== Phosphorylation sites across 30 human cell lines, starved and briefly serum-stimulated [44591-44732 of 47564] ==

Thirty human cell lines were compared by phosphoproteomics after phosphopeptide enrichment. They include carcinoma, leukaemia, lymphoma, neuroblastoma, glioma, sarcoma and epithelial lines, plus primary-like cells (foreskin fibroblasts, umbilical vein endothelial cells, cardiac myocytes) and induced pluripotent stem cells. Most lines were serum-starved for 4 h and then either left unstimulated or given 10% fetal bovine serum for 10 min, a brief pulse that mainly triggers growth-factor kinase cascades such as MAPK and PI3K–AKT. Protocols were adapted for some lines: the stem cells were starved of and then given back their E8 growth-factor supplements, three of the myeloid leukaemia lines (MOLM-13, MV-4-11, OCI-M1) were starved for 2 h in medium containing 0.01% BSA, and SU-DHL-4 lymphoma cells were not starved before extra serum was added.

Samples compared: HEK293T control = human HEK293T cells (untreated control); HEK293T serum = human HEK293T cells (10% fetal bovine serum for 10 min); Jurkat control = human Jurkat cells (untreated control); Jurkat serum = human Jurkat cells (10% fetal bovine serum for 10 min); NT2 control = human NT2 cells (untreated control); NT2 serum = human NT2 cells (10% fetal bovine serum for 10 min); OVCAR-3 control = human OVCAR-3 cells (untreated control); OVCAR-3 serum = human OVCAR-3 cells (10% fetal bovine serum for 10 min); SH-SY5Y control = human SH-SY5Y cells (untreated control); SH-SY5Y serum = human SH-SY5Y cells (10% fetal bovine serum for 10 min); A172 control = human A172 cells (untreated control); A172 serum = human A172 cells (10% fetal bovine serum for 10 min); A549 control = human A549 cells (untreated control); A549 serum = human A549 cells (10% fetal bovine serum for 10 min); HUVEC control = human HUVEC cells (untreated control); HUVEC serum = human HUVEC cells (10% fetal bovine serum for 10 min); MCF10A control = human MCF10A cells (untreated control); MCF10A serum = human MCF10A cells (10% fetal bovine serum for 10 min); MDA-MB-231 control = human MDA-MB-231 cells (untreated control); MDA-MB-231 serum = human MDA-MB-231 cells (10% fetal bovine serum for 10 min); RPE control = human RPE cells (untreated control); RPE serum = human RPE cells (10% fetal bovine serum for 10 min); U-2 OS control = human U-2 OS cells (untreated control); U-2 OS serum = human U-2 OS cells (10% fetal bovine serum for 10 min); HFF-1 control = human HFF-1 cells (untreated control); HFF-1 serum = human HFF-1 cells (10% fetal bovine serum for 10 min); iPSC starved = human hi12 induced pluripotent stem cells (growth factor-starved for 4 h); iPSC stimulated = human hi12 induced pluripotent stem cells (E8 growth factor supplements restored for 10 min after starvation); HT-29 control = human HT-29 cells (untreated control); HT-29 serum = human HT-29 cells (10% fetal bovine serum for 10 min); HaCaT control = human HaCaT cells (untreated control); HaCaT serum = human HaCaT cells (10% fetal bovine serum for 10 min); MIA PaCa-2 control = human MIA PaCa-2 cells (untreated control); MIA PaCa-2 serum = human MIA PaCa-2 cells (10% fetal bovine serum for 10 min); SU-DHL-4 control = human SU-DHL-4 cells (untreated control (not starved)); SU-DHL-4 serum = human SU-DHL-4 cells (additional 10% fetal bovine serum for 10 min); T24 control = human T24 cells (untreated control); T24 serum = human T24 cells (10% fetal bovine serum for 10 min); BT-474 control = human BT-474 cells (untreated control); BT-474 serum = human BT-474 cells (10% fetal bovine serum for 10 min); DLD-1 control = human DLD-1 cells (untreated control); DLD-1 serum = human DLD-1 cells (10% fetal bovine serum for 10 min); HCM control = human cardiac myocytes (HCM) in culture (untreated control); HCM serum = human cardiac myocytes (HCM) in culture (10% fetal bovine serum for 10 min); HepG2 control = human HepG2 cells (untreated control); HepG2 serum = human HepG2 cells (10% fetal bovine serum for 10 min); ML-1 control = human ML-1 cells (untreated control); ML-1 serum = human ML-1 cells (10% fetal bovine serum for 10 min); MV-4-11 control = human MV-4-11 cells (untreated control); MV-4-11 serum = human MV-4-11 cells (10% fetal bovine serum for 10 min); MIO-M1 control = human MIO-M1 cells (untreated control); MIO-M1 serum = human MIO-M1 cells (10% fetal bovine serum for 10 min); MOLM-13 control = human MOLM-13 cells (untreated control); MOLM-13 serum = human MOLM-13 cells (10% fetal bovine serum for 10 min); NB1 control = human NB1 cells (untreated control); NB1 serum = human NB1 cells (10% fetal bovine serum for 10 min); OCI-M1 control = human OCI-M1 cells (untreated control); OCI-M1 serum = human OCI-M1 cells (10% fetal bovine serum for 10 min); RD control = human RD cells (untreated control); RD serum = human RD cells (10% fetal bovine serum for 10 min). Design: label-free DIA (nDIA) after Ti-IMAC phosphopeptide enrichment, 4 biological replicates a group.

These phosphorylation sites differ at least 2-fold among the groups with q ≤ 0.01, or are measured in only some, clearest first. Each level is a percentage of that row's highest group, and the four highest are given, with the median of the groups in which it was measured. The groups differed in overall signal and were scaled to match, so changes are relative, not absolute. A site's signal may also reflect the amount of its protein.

symbol	residue	protein_id	name	levels
HUWE1	S1861	Q7Z6Z7	E3 ubiquitin-protein ligase HUWE1	SU-DHL-4 control (100), SU-DHL-4 serum (7)
NHSL1	S725	Q5SYE7	NHS-like protein 1	U-2 OS control (100), U-2 OS serum (9)
SUPT5H	S744	O00267	Transcription elongation factor SPT5	OVCAR-3 control (100), OVCAR-3 serum (93), RD serum (24), RD control (23)
NBEAL2	S2743	Q6ZNJ1	Neurobeachin-like protein 2	HT-29 control (100), HT-29 serum (69), MV-4-11 control (35), OCI-M1 serum (22), median of 8 (19)
PLEKHO1	T296	Q53GL0	Pleckstrin homology domain-containing family O member 1	NB1 serum (100), NB1 control (95), RD control (14), RD serum (9)
DAAM1	T675	Q9Y4D1	Disheveled-associated activator of morphogenesis 1	HaCaT serum (100), HaCaT control (13)
SOS1	S1037	Q07889	Son of sevenless homolog 1	OCI-M1 serum (100), MOLM-13 control (53), OCI-M1 control (46), MOLM-13 serum (37), median of 6 (37)
PABPC1	S629	P11940	Polyadenylate-binding protein 1	HepG2 control (100), HepG2 serum (76), NB1 control (43), MDA-MB-231 serum (28), median of 6 (28)
TRNP1	S121	Q6NT89	TMF-regulated nuclear protein 1	ML-1 serum (100), ML-1 control (13)
GTF3C2	S25	Q8WUA4	General transcription factor 3C polypeptide 2	U-2 OS control (100), iPSC stimulated (80), NB1 control (63), NT2 control (51), median of 14 (37)
WDR1	S322	O75083	WD repeat-containing protein 1	HCM control (100), HCM serum (72), Jurkat control (29), Jurkat serum (20)
TLE3	T259	Q04726	Transducin-like enhancer protein 3	iPSC stimulated (100), OCI-M1 control (33), NT2 control (24), NT2 serum (21), median of 6 (21)
CTNNA1	S264	P35221	Catenin alpha-1	MCF10A control (100), MCF10A serum (9)
SMURF2	S570	Q9HAU4	E3 ubiquitin-protein ligase SMURF2	Jurkat control (100), HaCaT serum (93), HaCaT control (77), NT2 control (73), median of 10 (39)
COL17A1	S96	Q9UMD9	Collagen alpha-1(XVII) chain	HaCaT control (100), MCF10A control (76), MCF10A serum (42), HaCaT serum (9)
COL16A1	S1492	Q07092	Collagen alpha-1(XVI) chain	RD serum (100), RD control (62), HT-29 serum (52), HT-29 control (43), median of 6 (43)
SAMM50	Y132	Q9Y512	Sorting and assembly machinery component 50 homolog	OCI-M1 serum (100), SU-DHL-4 control (49), iPSC starved (31), HFF-1 control (27), median of 10 (26)
FLG	S1114	P20930	Filaggrin	U-2 OS serum (100), U-2 OS control (10)
INPP5F	T1021	Q9Y2H2	Phosphatidylinositide phosphatase SAC2	HCM control (100), HCM serum (33), ML-1 control (16), ML-1 serum (12)
FRMD8	S17	Q9BZ67	FERM domain-containing protein 8	HUVEC serum (100), HUVEC control (70), U-2 OS control (35), U-2 OS serum (33), median of 6 (33)
YARS1	S358	P54577	Tyrosine--tRNA ligase, cytoplasmic	OCI-M1 serum (100), MOLM-13 serum (82), MOLM-13 control (71), HEK293T serum (49), median of 8 (49)
SATB1	S421	Q01826	DNA-binding protein SATB1	OCI-M1 serum (100), MOLM-13 control (100), DLD-1 serum (97), DLD-1 control (91), median of 14 (68)
DCAF10	S351	Q5QP82	DDB1- and CUL4-associated factor 10	HEK293T control (100), HEK293T serum (90), SU-DHL-4 control (62), Jurkat control (38), median of 8 (19)
ASXL2	S714	Q76L83	Putative Polycomb group protein ASXL2	SH-SY5Y control (100), HEK293T control (83), SH-SY5Y serum (40), HEK293T serum (9)
SIPA1L3	T1103	O60292	Signal-induced proliferation-associated 1-like protein 3	OVCAR-3 serum (100), BT-474 serum (99), T24 control (65), MDA-MB-231 serum (56), median of 12 (46)
ATAD2	S421	Q6PL18	ATPase family AAA domain-containing protein 2	BT-474 control (100), BT-474 serum (95), MOLM-13 control (52), MOLM-13 serum (48), median of 8 (41)
AP2A1	S883	O95782	AP-2 complex subunit alpha-1	MOLM-13 control (100), OCI-M1 control (87), MOLM-13 serum (84), OCI-M1 serum (40), median of 6 (40)
ANLN	S141	Q9NQW6	Anillin	OVCAR-3 control (100), T24 control (78), T24 serum (58), OVCAR-3 serum (56), median of 8 (30)
PALB2	S285	Q86YC2	Partner and localizer of BRCA2	NT2 control (100), T24 control (100), NT2 serum (94), MV-4-11 control (37), median of 6 (37)
UTP14A	S748	Q9BVJ6	U3 small nucleolar RNA-associated protein 14 homolog A	MOLM-13 serum (100), DLD-1 serum (64), DLD-1 control (50), MOLM-13 control (48), median of 14 (23)
SKOR1	S748	P84550	SKI family transcriptional corepressor 1	NB1 control (100), NB1 serum (66), HEK293T serum (23), HEK293T control (15)
ZNF185	S60	O15231	Zinc finger protein 185	OVCAR-3 serum (100), OVCAR-3 control (97), U-2 OS control (77), BT-474 control (31), median of 6 (31)
RCC2	S15	Q9P258	Protein RCC2	Jurkat serum (100), MCF10A serum (99), Jurkat control (13), MCF10A control (11)
TJP2	S1031	Q9UDY2	Tight junction protein 2	ML-1 control (100), ML-1 serum (9)
LMO7	Y1535	Q8WWI1	LIM domain only protein 7	HUVEC control (100), HUVEC serum (8)
HNRNPF	S265	P52597	Heterogeneous nuclear ribonucleoprotein F	MV-4-11 control (100), MV-4-11 serum (34), OCI-M1 serum (24), MOLM-13 serum (14), median of 8 (12)
DENND2B	S589	P78524	DENN domain-containing protein 2B	U-2 OS serum (100), U-2 OS control (10)
PPL	S1744	O60437	Periplakin	HaCaT control (100), HaCaT serum (73), MCF10A serum (58), MCF10A control (17), median of 6 (17)
PTPRD	Y1910	P23468	Receptor-type tyrosine-protein phosphatase delta	BT-474 control (100), BT-474 serum (59), MIA PaCa-2 control (50), MIA PaCa-2 serum (49), median of 6 (49)
MAGED1	T316	Q9Y5V3	Melanoma-associated antigen D1	MIO-M1 control (100), BT-474 control (75), BT-474 serum (73), MIO-M1 serum (53), median of 8 (41)
MAPK8IP1	Y376	Q9UQF2	C-Jun-amino-terminal kinase-interacting protein 1	NB1 serum (100), NB1 control (58), OVCAR-3 control (27), OVCAR-3 serum (13)
IRS4	S989	O14654	Insulin receptor substrate 4	HEK293T control (100), HEK293T serum (14)
RRBP1	Y647	Q9P2E9	Ribosome-binding protein 1	MV-4-11 serum (100), MV-4-11 control (50), MOLM-13 serum (44), MOLM-13 control (10)
FAM83D	S17	Q9H4H8	Protein FAM83D	HaCaT control (100), T24 serum (72), U-2 OS serum (71), NT2 serum (54), median of 18 (27)
LILRB4	S435	Q8NHJ6	Leukocyte immunoglobulin-like receptor subfamily B member 4	MV-4-11 serum (100), MV-4-11 control (98), MOLM-13 control (30), MOLM-13 serum (21)
ERCC6	T1067	Q03468	DNA excision repair protein ERCC-6	MV-4-11 serum (100), MV-4-11 control (93), HEK293T serum (44), HEK293T control (8)
CRNKL1	S769	Q9BZJ0	Crooked neck-like protein 1	Jurkat control (100), Jurkat serum (29), MOLM-13 control (14), MOLM-13 serum (11)
TRPM4	Y1168	Q8TD43	Transient receptor potential cation channel subfamily M member 4	RD control (100), HEK293T control (89), RD serum (59), HEK293T serum (57), median of 10 (36)
MOGS	T130	Q13724	Mannosyl-oligosaccharide glucosidase	MOLM-13 control (100), MOLM-13 serum (99), OCI-M1 serum (33), OCI-M1 control (24)
SHANK2	S928	Q9UPX8	SH3 and multiple ankyrin repeat domains protein 2	BT-474 control (100), BT-474 serum (26), NT2 serum (10), NT2 control (8)
RAP2B	T25	P61225	Ras-related protein Rap-2b	U-2 OS control (100), A549 control (76), BT-474 control (70), BT-474 serum (51), median of 14 (21)
TLK2	T309	Q86UE8	Serine/threonine-protein kinase tousled-like 2	U-2 OS serum (100), SU-DHL-4 serum (98), U-2 OS control (84), SH-SY5Y serum (32), median of 6 (32)
ANKS3	S371	Q6ZW76	Ankyrin repeat and SAM domain-containing protein 3	OVCAR-3 control (100), A549 control (43), T24 control (37), A549 serum (31), median of 8 (27)
NUP188	S340	Q5SRE5	Nucleoporin NUP188	MCF10A serum (100), MCF10A control (30), MDA-MB-231 serum (11), MDA-MB-231 control (10)
HIVEP1	S1091	P15822	Zinc finger protein 40	HEK293T control (100), NT2 serum (95), BT-474 control (69), HT-29 control (68), median of 14 (46)
SARAF	Y307	Q96BY9	Store-operated calcium entry-associated regulatory factor	RD control (100), ML-1 control (75), RD serum (64), ML-1 serum (60), median of 8 (50)
NCL	T464	P19338	Nucleolin	MOLM-13 serum (100), MOLM-13 control (76), OCI-M1 serum (32), OCI-M1 control (29)
BNIP1	T137	Q12981	Vesicle transport protein SEC20	HEK293T serum (100), HEK293T control (11)
BORCS6	S43	Q96GS4	BLOC-1-related complex subunit 6	HFF-1 serum (100), HUVEC control (92), SU-DHL-4 control (89), SU-DHL-4 serum (86), median of 16 (46)
VIM	S2	P08670	Vimentin	MDA-MB-231 control (100), MIA PaCa-2 control (56), MIA PaCa-2 serum (13), MDA-MB-231 serum (11)
ATG2A	S1293	Q2TAZ0	Autophagy-related protein 2 homolog A	A549 control (100), iPSC starved (15), A549 serum (11), NT2 serum (10), median of 8 (10)
SALL3	S431	Q9BXA9	Sal-like protein 3	iPSC starved (100), iPSC stimulated (83), NT2 serum (32), NT2 control (21)
CLDN3	S199	O15551	Claudin-3	OVCAR-3 control (100), OVCAR-3 serum (82), DLD-1 control (34), DLD-1 serum (31)
KIDINS220	S1594	Q9ULH0	Kinase D-interacting substrate of 220 kDa	U-2 OS serum (100), A172 serum (71), OVCAR-3 serum (67), OCI-M1 serum (61), median of 8 (53)
WDCP	S510	Q9H6R7	WD repeat and coiled-coil-containing protein	HT-29 control (100), MCF10A control (70), HT-29 serum (54), OVCAR-3 control (13), median of 6 (13)
IRF2BP2	T412	Q7Z5L9	Interferon regulatory factor 2-binding protein 2	U-2 OS control (100), U-2 OS serum (81), HepG2 control (20), HepG2 serum (19)
TBX18	S117	O95935	T-box transcription factor TBX18	RD control (100), RD serum (96), HCM serum (79), HCM control (72), median of 8 (35)
ATR	S1875	Q13535	Serine/threonine-protein kinase ATR	DLD-1 serum (100), DLD-1 control (72), T24 serum (46), NT2 control (42), median of 10 (27)
LIG1	S88	P18858	DNA ligase 1	BT-474 control (100), BT-474 serum (12)
SEMA6A	S968	Q9H2E6	Semaphorin-6A	NT2 control (100), NT2 serum (88), iPSC starved (34), iPSC stimulated (28)
MAST2	S1340	Q6P0Q8	Microtubule-associated serine/threonine-protein kinase 2	U-2 OS serum (100), U-2 OS control (82), HaCaT serum (70), HaCaT control (58), median of 6 (58)
DENND1C	S185	Q8IV53	DENN domain-containing protein 1C	MOLM-13 control (100), MOLM-13 serum (52), MV-4-11 control (17), MV-4-11 serum (13)
PHIP	T1039	Q8WWQ0	PH-interacting protein	MOLM-13 control (100), HUVEC control (66), MOLM-13 serum (39), HUVEC serum (8)
MAST2	S1035	Q6P0Q8	Microtubule-associated serine/threonine-protein kinase 2	HCM control (100), HCM serum (12)
DNAAF5	Y840	Q86Y56	Dynein axonemal assembly factor 5	SU-DHL-4 serum (100), SU-DHL-4 control (80), HT-29 serum (20), HT-29 control (17)
ZBTB2	S284	Q8N680	Zinc finger and BTB domain-containing protein 2	HEK293T control (100), MOLM-13 serum (76), MOLM-13 control (16), HEK293T serum (8)
MICAL2	S987	O94851	[F-actin]-monooxygenase MICAL2	OCI-M1 serum (100), OCI-M1 control (93), HCM control (38), HCM serum (21), median of 6 (21)
LZTS2	T180	Q9BRK4	Leucine zipper putative tumor suppressor 2	OVCAR-3 control (100), OVCAR-3 serum (73), BT-474 serum (20), BT-474 control (19), median of 6 (19)
EIF1AY	T73	O14602	Eukaryotic translation initiation factor 1A, Y-chromosomal	DLD-1 control (100), DLD-1 serum (85), MIO-M1 control (46), A172 serum (37), median of 8 (34)
PLCH1	S533	Q4KWH8	1-phosphatidylinositol 4,5-bisphosphate phosphodiesterase eta-1	iPSC stimulated (100), iPSC starved (92), OVCAR-3 control (39), NT2 control (38), median of 8 (34)
ARHGAP11A	S469	Q6P4F7	Rho GTPase-activating protein 11A	MOLM-13 control (100), MOLM-13 serum (80), HEK293T control (39), T24 control (38), median of 20 (21)
S100A16	Y20	Q96FQ6	Protein S100-A16	MCF10A control (100), MCF10A serum (61), A172 control (27), A172 serum (15)
STX5	S237	Q13190	Syntaxin-5	HEK293T control (100), MIO-M1 control (47), MIO-M1 serum (32), DLD-1 serum (29), median of 8 (28)
FAR2	S389	Q96K12	Fatty acyl-CoA reductase 2	MOLM-13 serum (100), MOLM-13 control (97), HUVEC serum (68), OCI-M1 serum (51), median of 6 (51)
USP22	S237	Q9UPT9	Ubiquitin carboxyl-terminal hydrolase 22	NB1 control (100), NT2 serum (85), NT2 control (49), OCI-M1 serum (44), median of 8 (31)
KMT2A	Y2135	Q03164	Histone-lysine N-methyltransferase 2A	Jurkat serum (100), Jurkat control (11)
ATR	T952	Q13535	Serine/threonine-protein kinase ATR	SU-DHL-4 control (100), SU-DHL-4 serum (98), RD control (44), OVCAR-3 control (32), median of 6 (32)
AKAP9	Y3850	Q99996	A-kinase anchor protein 9	OCI-M1 control (100), RPE serum (92), HepG2 serum (76), DLD-1 serum (65), median of 10 (57)
FLNA	S368	P21333	Filamin-A	HUVEC control (100), HUVEC serum (87), HFF-1 control (42), HFF-1 serum (30), median of 6 (30)
MKX	S286	Q8IYA7	Homeobox protein Mohawk	A172 control (100), A172 serum (76), OVCAR-3 serum (26), OVCAR-3 control (17)
TXNRD3	S42	Q86VQ6	Thioredoxin reductase 3	MIA PaCa-2 serum (100), MIA PaCa-2 control (8)
AHNAK2	S5339	Q8IVF2	Protein AHNAK2	RPE serum (100), RPE control (9)
TMF1	S1091	P82094	TATA element modulatory factor	SH-SY5Y serum (100), HEK293T serum (71), SH-SY5Y control (59), MDA-MB-231 serum (53), median of 12 (34)
MDN1	T4212	Q9NU22	Midasin	MOLM-13 serum (100), MOLM-13 control (89), Jurkat control (85), Jurkat serum (72), median of 8 (55)
RMDN3	S44	Q96TC7	Regulator of microtubule dynamics protein 3	RD serum (100), DLD-1 serum (78), HUVEC serum (77), DLD-1 control (57), median of 10 (36)
SRPK2	S250	P78362	SRSF protein kinase 2	HUVEC serum (100), HUVEC control (51), A172 control (37), A172 serum (22), median of 6 (22)
UPF3B	T15	Q9BZI7	Regulator of nonsense transcripts 3B	HCM serum (100), HCM control (59), MIO-M1 serum (31), HFF-1 serum (25), median of 6 (25)
ANKRD11	S812	Q6UB99	Ankyrin repeat domain-containing protein 11	U-2 OS serum (100), U-2 OS control (10)
KIF26B	T1160	Q2KJY2	Kinesin-like protein KIF26B	NB1 control (100), NB1 serum (71), SH-SY5Y serum (36), SH-SY5Y control (28)
CSK	T23	P41240	Tyrosine-protein kinase CSK	MIO-M1 serum (100), ML-1 control (25), ML-1 serum (13), MIO-M1 control (8)
HOXB6	S136	P17509	Homeobox protein Hox-B6	HT-29 serum (100), HT-29 control (83), T24 serum (47), T24 control (16)
PDXK	S213	O00764	Pyridoxal kinase	HFF-1 control (100), HFF-1 serum (99), MIO-M1 serum (88), MIO-M1 control (73), median of 8 (39)
HOXD3	S261	P31249	Homeobox protein Hox-D3	SH-SY5Y serum (100), SH-SY5Y control (86), MDA-MB-231 control (18), MDA-MB-231 serum (11)
TICRR	S1509	Q7Z2Z1	Treslin	MV-4-11 control (100), MV-4-11 serum (46), iPSC starved (34), iPSC stimulated (26), median of 8 (22)
FAM110B	S162	Q8TC76	Protein FAM110B	MIO-M1 serum (100), SH-SY5Y serum (72), MIO-M1 control (67), HCM serum (59), median of 10 (49)
NUP153	T238	P49790	Nuclear pore complex protein Nup153	MOLM-13 control (100), MOLM-13 serum (15)
KIDINS220	S1623	Q9ULH0	Kinase D-interacting substrate of 220 kDa	NB1 control (100), NB1 serum (93), SH-SY5Y serum (69), SH-SY5Y control (47), median of 20 (26)
FLNB	T1905	O75369	Filamin-B	iPSC starved (100), MV-4-11 serum (25), MV-4-11 control (12), iPSC stimulated (8)
PTK2B	S758	Q14289	Protein-tyrosine kinase 2-beta	SU-DHL-4 control (100), SU-DHL-4 serum (9)
C1orf21	T75	Q9H246	Uncharacterized protein C1orf21	T24 serum (100), NT2 serum (47), NT2 control (40), T24 control (17)
PDZD2	S852	O15018	PDZ domain-containing protein 2	iPSC starved (100), iPSC stimulated (11)
USP6NL	Y804	Q92738	USP6 N-terminal-like protein	A172 control (100), OVCAR-3 control (69), A172 serum (11), OVCAR-3 serum (8)
CDK13	T7	Q14004	Cyclin-dependent kinase 13	OCI-M1 control (100), OCI-M1 serum (84), SH-SY5Y control (17), SH-SY5Y serum (11)
AKAP8L	S283	Q9ULX6	A-kinase anchor protein 8-like	SU-DHL-4 control (100), SU-DHL-4 serum (67), HaCaT control (19), HaCaT serum (9)
SAMD4A	S252	Q9UPU9	Protein Smaug homolog 1	HEK293T serum (100), HEK293T control (8)
MINDY1	Y3	Q8N5J2	Ubiquitin carboxyl-terminal hydrolase MINDY-1	MCF10A serum (100), MCF10A control (16)
SFMBT2	S16	Q5VUG0	Scm-like with four MBT domains protein 2	MV-4-11 serum (100), MV-4-11 control (100), MOLM-13 serum (40), MOLM-13 control (31)
ANXA6	S151	P08133	Annexin A6	HFF-1 control (100), HFF-1 serum (52), A172 serum (19), A172 control (15)
MAST1	S1500 and/or S1504	Q9Y2H9	Microtubule-associated serine/threonine-protein kinase 1	NB1 control (100), NB1 serum (45), SH-SY5Y control (41), SH-SY5Y serum (29)
CDK11B	S792	P21127	Cyclin-dependent kinase 11B	MDA-MB-231 serum (100), HepG2 serum (97), HUVEC control (95), iPSC stimulated (78), median of 16 (54)
ZC3H11B	S290	A0A1B0GTU1	Zinc finger CCCH domain-containing protein 11B	DLD-1 serum (100), DLD-1 control (9)
GART	T657	P22102	Trifunctional purine biosynthetic protein adenosine-3	MOLM-13 control (100), MOLM-13 serum (81), OCI-M1 control (79), OCI-M1 serum (63), median of 6 (63)
NES	S203	P48681	Nestin	RD control (100), RD serum (92), iPSC starved (44), iPSC stimulated (30)
VCL	T508	P18206	Vinculin	HUVEC serum (100), MIO-M1 control (72), HCM serum (62), A172 serum (61), median of 14 (40)
SUZ12	S693	Q15022	Polycomb protein SUZ12	MV-4-11 serum (100), A172 control (30), A172 serum (27), DLD-1 control (16), median of 6 (16)
MYO9A	S812	B2RTY4	Unconventional myosin-IXa	ML-1 serum (100), ML-1 control (27), OVCAR-3 control (15), OVCAR-3 serum (10)
PXN	S272	P49023	Paxillin	HUVEC serum (100), MCF10A serum (84), HUVEC control (83), RPE serum (62), median of 6 (62)
SNX16	S286	P57768	Sorting nexin-16	U-2 OS serum (100), MDA-MB-231 serum (91), U-2 OS control (59), MDA-MB-231 control (22), median of 6 (22)
RELA	S238	Q04206	Transcription factor p65	BT-474 control (100), BT-474 serum (92), ML-1 control (61), ML-1 serum (11)
KTN1	S1084	Q86UP2	Kinectin	Jurkat serum (100), MIO-M1 control (65), MIO-M1 serum (41), Jurkat control (9)
PSRC1	T145	Q6PGN9	Proline/serine-rich coiled-coil protein 1	T24 control (100), iPSC starved (92), RD control (89), OVCAR-3 serum (79), median of 12 (39)
ESPL1	S1475	Q14674	Separin	OVCAR-3 control (100), OVCAR-3 serum (87), HEK293T serum (61), HEK293T control (41), median of 6 (41)
STK32B	S378	Q9NY57	Serine/threonine-protein kinase 32B	HCM control (100), ML-1 control (97), MIO-M1 control (82), HFF-1 control (77), median of 10 (52)
UPF3A	S339	Q9H1J1	Regulator of nonsense transcripts 3A	U-2 OS serum (100), Jurkat serum (54), U-2 OS control (50), iPSC stimulated (38), median of 6 (38)
TYK2	S613	P29597	Non-receptor tyrosine-protein kinase TYK2	MV-4-11 serum (100), MOLM-13 serum (84), MV-4-11 control (67), MOLM-13 control (66), median of 6 (66)
ZC3H11A	S116	O75152	Zinc finger CCCH domain-containing protein 11A	RD serum (100), SH-SY5Y serum (78), RD control (74), SH-SY5Y control (72), median of 14 (26)
CARD8	Y374	Q9Y2G2	Caspase recruitment domain-containing protein 8	A549 control (100), U-2 OS control (16), U-2 OS serum (14), A549 serum (8)
CREBBP	S1912	Q92793	CREB-binding protein	NT2 control (100), NT2 serum (12)
BMPR2	T517	Q13873	Bone morphogenetic protein receptor type-2	MCF10A serum (100), MCF10A control (88), HCM serum (30), HCM control (11)
PSMD12	S437	O00232	26S proteasome non-ATPase regulatory subunit 12	A172 control (100), MCF10A serum (57), NT2 control (37), U-2 OS control (35), median of 16 (20)
INA	S496	Q16352	Alpha-internexin	NB1 control (100), NB1 serum (99), iPSC starved (24), iPSC stimulated (16)
BAG3	T217	O95817	BAG family molecular chaperone regulator 3	MIO-M1 serum (100), ML-1 serum (47), ML-1 control (22), MIO-M1 control (13), median of 6 (13)